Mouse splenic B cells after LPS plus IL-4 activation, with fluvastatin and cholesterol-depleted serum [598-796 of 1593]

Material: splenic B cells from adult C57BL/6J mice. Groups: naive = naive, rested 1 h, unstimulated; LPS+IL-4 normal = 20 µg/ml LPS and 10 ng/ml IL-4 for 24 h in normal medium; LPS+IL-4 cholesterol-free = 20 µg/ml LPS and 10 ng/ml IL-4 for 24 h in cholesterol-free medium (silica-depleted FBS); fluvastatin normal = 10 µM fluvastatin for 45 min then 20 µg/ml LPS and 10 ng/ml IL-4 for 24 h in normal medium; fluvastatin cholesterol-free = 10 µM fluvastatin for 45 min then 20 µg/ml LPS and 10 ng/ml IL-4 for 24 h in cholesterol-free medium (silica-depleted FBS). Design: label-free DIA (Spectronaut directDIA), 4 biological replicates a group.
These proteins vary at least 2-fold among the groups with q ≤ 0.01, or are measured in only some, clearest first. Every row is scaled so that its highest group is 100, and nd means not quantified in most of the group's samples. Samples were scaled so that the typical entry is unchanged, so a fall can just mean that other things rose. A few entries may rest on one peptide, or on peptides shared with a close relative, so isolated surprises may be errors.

Symbol	Protein	naive	LPS+IL-4 normal	LPS+IL-4 cholesterol-free	fluvastatin normal	fluvastatin cholesterol-free
Pask	PAS domain-containing serine/threonine-protein kinase	nd	100	98	19	nd
Mcm4	DNA replication licensing factor MCM4	38	96	100	73	65
Bzw2	eIF5-mimic protein 1	39	95	100	88	96
Numa1	Nuclear mitotic apparatus protein 1	100	49	49	56	66
Strap	Serine-threonine kinase receptor-associated protein	45	97	100	91	84
Eif3j2	Eukaryotic translation initiation factor 3 subunit J-B	38	97	100	97	97
H1-3	Histone H1.3	100	38	42	46	57
Arhgap15	Rho GTPase-activating protein 15	100	55	44	49	47
Yme1l1	ATP-dependent zinc metalloprotease YME1L1	48	81	92	81	100
H2-K1	H-2 class I histocompatibility antigen, K-B alpha chain	45	69	71	73	100
H2-Aa	H-2 class II histocompatibility antigen, A-B alpha chain	45	100	77	82	85
Cdca7l	Cell division cycle-associated 7-like protein	15	84	100	53	47
Eif1	Eukaryotic translation initiation factor 1	38	100	84	66	62
Tnfaip8l2	Tumor necrosis factor alpha-induced protein 8-like protein 2	100	49	32	54	47
Sptbn1	Spectrin beta chain, non-erythrocytic 1	100	50	50	54	52
Acp6	Lysophosphatidic acid phosphatase type 6	100	42	47	51	61
Ppa1	Inorganic pyrophosphatase	46	100	97	84	74
Parp1	Poly [ADP-ribose] polymerase 1	100	46	48	54	63
Ankrd28	Serine/threonine-protein phosphatase 6 regulatory ankyrin repeat subunit A	29	91	85	100	72
Eif3a	Eukaryotic translation initiation factor 3 subunit A	49	100	100	91	84
Dph6	Diphthine--ammonia ligase	26	100	94	83	47
Crip1	Cysteine-rich protein 1	100	48	40	50	43
Gemin4	Q3Gem-associated protein 4	40	98	100	73	78
Lias	Lipoyl synthase, mitochondrial	34	85	95	79	100
Zcchc9	Zinc finger CCHC domain-containing protein 9	35	72	100	69	95
Mak16	Protein MAK16 homolog	33	78	87	64	100
Mcm2	DNA replication licensing factor MCM2	38	97	100	74	62
Foxk2	Forkhead box protein K2	37	79	93	80	100
P01864	Ig gamma-2A chain C region secreted form	100	33	31	35	51
Hmgn5	High mobility group nucleosome-binding domain-containing protein 5	100	42	42	48	44
Crocc	Rootletin	100	39	40	45	47
Gna13	Guanine nucleotide-binding protein subunit alpha-13	100	74	70	61	45
H1-0	Histone H1.0	100	33	34	38	53
Smarca2	SWI/SNF-related matrix-associated actin-dependent regulator of chromatin subfamily A member 2	100	44	42	50	59
Rps3a	Small ribosomal subunit protein eS1	48	100	99	89	90
Ahdc1	Transcription factor Gibbin	100	24	21	22	nd
Nepro	Nucleolus and neural progenitor protein	15	90	100	82	94
Ctnna1	Catenin alpha-1	17	82	64	100	36
Acss1	Acetyl-coenzyme A synthetase 2-like, mitochondrial	100	41	42	52	58
Eif3b	Eukaryotic translation initiation factor 3 subunit B	46	100	100	87	85
Znf598	E3 ubiquitin-protein ligase ZNF598	38	93	100	90	92
Urb2	E9Q7URB2 ribosome biogenesis 2 homolog (S. cerevisiae)	46	86	87	79	100
Mcm5	DNA replication licensing factor MCM5	33	98	100	72	61
Rc3h1	Roquin-1	29	85	100	100	89
Sik3	Serine/threonine-protein kinase SIK3	30	72	100	57	54
Acot11	Acyl-coenzyme A thioesterase 11	23	15	14	100	nd
Cd74	H-2 class II histocompatibility antigen gamma chain	50	43	42	62	100
Mthfd1	C-1-tetrahydrofolate synthase, cytoplasmic	48	100	99	84	78
Vma22	Vacuolar ATPase assembly protein VMA22	44	100	99	89	95
Phkg2	Phosphorylase b kinase gamma catalytic chain, liver/testis isoform	nd	100	65	16	30
Sbk1	Serine/threonine-protein kinase SBK1	100	11	nd	32	nd
Ptp4a3	Protein tyrosine phosphatase type IVA 3	100	84	77	70	25
Marf1	Meiosis regulator and mRNA stability factor 1	26	66	100	93	66
Lgals9	Galectin-9	76	100	92	54	33
Slc25a32	Solute carrier family 25 member 32	32	79	90	82	100
Utp25	U3 small nucleolar RNA-associated protein 25 homolog	47	88	91	83	100
Kras	GTPase KRas	40	49	42	100	88
H1-2	Histone H1.2	100	36	36	43	55
Rplp1	Large ribosomal subunit protein P1	33	100	93	72	49
Mtarc2	Mitochondrial amidoxime reducing component 2	100	47	51	51	58
Ppat	Amidophosphoribosyltransferase	40	92	100	77	69
Wdr75	WD repeat-containing protein 75	39	80	92	79	100
Slc25a17	Peroxisomal membrane protein PMP34	30	74	100	79	90
Disc1	Disrupted in schizophrenia 1 homolog	100	31	41	37	50
Arhgap4	B1Rho GTPase activating protein 4	100	48	41	54	49
Abce1	ATP-binding cassette sub-family E member 1	49	95	100	93	89
Gpat3	Glycerol-3-phosphate acyltransferase 3	100	28	37	43	31
Serpinb1a	Leukocyte elastase inhibitor A	100	46	43	52	52
Ankrd13c	Ankyrin repeat domain-containing protein 13C	14	13	100	12	69
Klf3	Krueppel-like factor 3	100	36	28	80	38
Pafah1b3	Platelet-activating factor acetylhydrolase IB subunit alpha1	100	75	58	64	42
Polr1c	DNA-directed RNA polymerases I and III subunit RPAC1	42	84	100	69	83
Psme3	Proteasome activator complex subunit 3	45	96	100	87	82
Mindy2	Ubiquitin carboxyl-terminal hydrolase MINDY-2	100	67	46	45	10
Pgam5	Serine/threonine-protein phosphatase PGAM5, mitochondrial	40	65	74	67	100
Eri1	3'-5' exoribonuclease 1	40	93	95	90	100
Il16	Pro-interleukin-16	100	49	44	59	58
Arhgap45	Rho GTPase-activating protein 45	100	54	46	68	55
Rgs10	Regulator of G-protein signaling 10	100	47	44	26	43
Kbtbd11	Kelch repeat and BTB domain-containing protein 11	100	42	38	50	47
Nagpa	N-acetylglucosamine-1-phosphodiester alpha-N-acetylglucosaminidase	23	94	100	86	78
Mettl2	tRNA N(3)-cytidine methyltransferase METTL2	30	96	95	100	84
Hmgb1	High mobility group protein B1	100	48	47	51	60
Rabggtb	Geranylgeranyl transferase type-2 subunit beta	27	87	100	64	56
Acsf2	Medium-chain acyl-CoA ligase ACSF2, mitochondrial	100	45	44	53	63
Lonp2	Lon protease homolog 2, peroxisomal	28	95	84	100	64
Ndfip2	NEDD4 family-interacting protein 2	nd	22	31	60	100
Shcbp1	SHC SH2 domain-binding protein 1	nd	100	95	42	14
Clpx	ATP-dependent clpX-like chaperone, mitochondrial	46	68	76	73	100
Eif2s2	Eukaryotic translation initiation factor 2 subunit 2	47	96	100	96	95
Atxn2	Ataxin-2	35	88	100	78	88
Aldh2	Aldehyde dehydrogenase, mitochondrial	100	44	43	50	57
Eif2b1	Translation initiation factor eIF2B subunit alpha	41	100	100	90	80
Irf2	Interferon regulatory factor 2	100	28	44	29	35
Hat1	Histone acetyltransferase type B catalytic subunit	47	93	100	71	69
Senp7	Sentrin-specific protease 7	100	38	35	38	44
Il2ra	Interleukin-2 receptor subunit alpha	nd	31	56	52	100
Ralgapa2	Ral GTPase-activating protein subunit alpha-2	nd	95	100	31	nd
Bub1b	Mitotic checkpoint serine/threonine-protein kinase BUB1 beta	nd	100	99	49	15
Rps9	Small ribosomal subunit protein uS4	48	100	98	91	92
H2az1/H2az2	Histone H2A.Z	100	39	42	44	60
Degs1	Sphingolipid delta(4)-desaturase DES1	37	50	80	62	100
Trp53i11	Tumor protein p53-inducible protein 11	100	36	37	44	54
Bax	Apoptosis regulator BAX	38	85	85	91	100
Specc1l	Cytospin-A	25	75	100	62	57
Ascc2	Activating signal cointegrator 1 complex subunit 2	31	99	100	86	53
Eif3k	Eukaryotic translation initiation factor 3 subunit K	34	100	94	60	47
Csnk1g1	Casein kinase I isoform gamma-1	27	85	100	78	52
Mcm7	DNA replication licensing factor MCM7	37	98	100	74	60
Cacybp	Calcyclin-binding protein	50	98	100	79	77
Tespa1	Protein TESPA1	100	21	nd	nd	28
Dlgap5	Disks large-associated protein 5	nd	100	87	65	32
Nudc	Nuclear migration protein nudC	44	100	100	87	84
Rubcnl	Protein associated with UVRAG as autophagy enhancer	100	57	15	90	39
Anxa6	Annexin A6	100	51	45	60	51
Naca	Nascent polypeptide-associated complex subunit alpha, muscle-specific form	46	99	100	90	88
Samhd1	Deoxynucleoside triphosphate triphosphohydrolase SAMHD1	100	47	43	54	54
Rps27l	Small ribosomal subunit protein eS27-like	45	91	86	78	100
Ptgr3	Prostaglandin reductase-3	100	42	46	55	64
Cmah	Cytidine monophosphate-N-acetylneuraminic acid hydroxylase	100	30	32	46	35
B4galt5	Beta-1,4-galactosyltransferase 5	nd	11	31	39	100
Lmnb2	Lamin-B2	100	45	44	52	70
Irag2	Inositol 1,4,5-triphosphate receptor associated 2	100	43	46	49	58
Man2c1	Alpha-mannosidase 2C1	100	66	45	72	33
Atp2a3	Sarcoplasmic/endoplasmic reticulum calcium ATPase 3	100	46	45	55	62
Wdr6	tRNA (34-2'-O)-methyltransferase regulator WDR6	42	100	99	77	61
Blk	Tyrosine-protein kinase Blk	100	50	45	47	45
Ngrn	Neugrin	19	75	100	65	94
Nptn	Neuroplastin	35	66	74	80	100
Aprt	Adenine phosphoribosyltransferase	45	93	100	79	82
B3galt6	Beta-1,3-galactosyltransferase 6	27	67	85	95	100
Ppfia1	B2Ppfia1 protein	40	100	100	88	77
Gsn	Gelsolin	100	45	42	54	55
Fsaf1	40S small subunit processome assembly factor 1	44	79	80	80	100
Riok1	Serine/threonine-protein kinase RIO1	49	96	100	92	86
Jchain	Immunoglobulin J chain	100	31	28	19	23
Kmo	Kynurenine 3-monooxygenase	100	40	42	48	58
Gpd1l	Glycerol-3-phosphate dehydrogenase 1-like protein	100	52	45	60	52
Fmnl1	Formin-like protein 1	100	52	46	65	59
Dnajc9	DnaJ homolog subfamily C member 9	100	47	47	48	56
Romo1	Reactive oxygen species modulator 1	35	79	93	68	100
Flot2	Flotillin-2	100	54	26	46	26
Polr1d	DNA-directed RNA polymerases I and III subunit RPAC2	43	100	97	71	93
Kif4	Chromosome-associated kinesin KIF4	18	100	88	56	15
Gart	Trifunctional purine biosynthetic protein adenosine-3	41	100	99	83	74
Spout1	28S rRNA (uridine-N(3))-methyltransferase	42	87	92	75	100
Eif5	Eukaryotic translation initiation factor 5	49	84	85	100	89
Syne2	Nesprin-2	100	14	39	17	nd
Unc45a	Protein unc-45 homolog A	48	93	91	100	88
Fmnl3	Formin-like protein 3	25	100	64	76	32
Sh3pxd2a	SH3 and PX domain-containing protein 2A	100	60	44	43	20
Rbl1	Retinoblastoma-like protein 1	19	100	92	69	35
Itpr3	Inositol 1,4,5-trisphosphate-gated calcium channel ITPR3	100	45	45	52	57
Haao	3-hydroxyanthranilate 3,4-dioxygenase	100	48	44	53	53
Rftn1	Raftlin	45	78	85	85	100
Lmnb1	Lamin-B1	100	44	46	49	66
Smc2	Structural maintenance of chromosomes protein 2	35	100	88	85	39
Tipin	TIMELESS-interacting protein	27	97	100	77	58
Rps5	Small ribosomal subunit protein uS7	49	98	100	88	93
Pdp2	[Pyruvate dehydrogenase [acetyl-transferring]]-phosphatase 2, mitochondrial	30	65	96	71	100
Hp1bp3	Heterochromatin protein 1-binding protein 3	100	42	42	51	62
Syngr2	Synaptogyrin-2	36	79	70	90	100
Dhrs7	Dehydrogenase/reductase SDR family member 7	100	45	41	70	67
Trip13	Pachytene checkpoint protein 2 homolog	36	97	100	88	59
Dhcr7	7-dehydrocholesterol reductase	48	45	63	76	100
Atl2	Atlastin-2	42	82	91	85	100
Telo2	Telomere length regulation protein TEL2 homolog	26	100	92	89	64
Rps28	Small ribosomal subunit protein eS28	42	99	100	79	72
Lasp1	LIM and SH3 domain protein 1	100	52	45	58	49
Gdi1	Rab GDP dissociation inhibitor alpha	100	58	50	60	48
Stard10	START domain-containing protein 10	100	35	32	46	34
Arrb1	Beta-arrestin-1	100	42	38	47	50
Commd9	COMM domain-containing protein 9	nd	100	70	13	nd
Themis2	Protein THEMIS2	100	45	44	69	50
Mcm6	DNA replication licensing factor MCM6	40	100	99	78	63
Gpx1	Glutathione peroxidase 1	100	61	54	54	48
Gm2a	Ganglioside GM2 activator	100	31	35	37	43
Hccs	Holocytochrome c-type synthase	45	71	85	75	100
Spc25	Kinetochore protein Spc25	nd	100	65	27	16
Ercc6	DNA excision repair protein ERCC-6	21	78	100	77	86
Ntmt1	N-terminal Xaa-Pro-Lys N-methyltransferase 1	41	89	100	91	91
Pdk2	[Pyruvate dehydrogenase (acetyl-transferring)] kinase isozyme 2, mitochondrial	100	13	nd	24	nd
Sh3kbp1	SH3 domain-containing kinase-binding protein 1	100	52	49	53	50
Mterf3	Transcription termination factor 3, mitochondrial	18	65	75	68	100
Donson	Protein downstream neighbor of Son	nd	60	100	20	nd
Neil1	Endonuclease 8-like 1	100	41	41	48	40
Naa15	N-alpha-acetyltransferase 15, NatA auxiliary subunit	44	99	100	92	88
Cox10	Protoheme IX farnesyltransferase, mitochondrial	32	85	100	85	83
Cep120	Centrosomal protein of 120 kDa	100	31	28	40	43
Zfp62	Zinc finger protein 62	100	17	45	43	14
Ssh1	Protein phosphatase Slingshot homolog 1	100	42	28	39	36
Atxn2l	Ataxin-2-like protein	47	91	93	99	100
Pdlim7	PDZ and LIM domain protein 7	100	59	44	47	21
Suox	Sulfite oxidase, mitochondrial	100	38	46	38	32
Pdxdc1	Pyridoxal-dependent decarboxylase domain-containing protein 1	43	99	100	86	88
Secisbp2	Selenocysteine insertion sequence-binding protein 2	33	98	98	100	76
Rps10	Small ribosomal subunit protein eS10	46	100	91	91	89
Bach2	Transcription regulator protein BACH2	100	58	43	64	33
Ddx51	ATP-dependent RNA helicase DDX51	47	87	95	80	100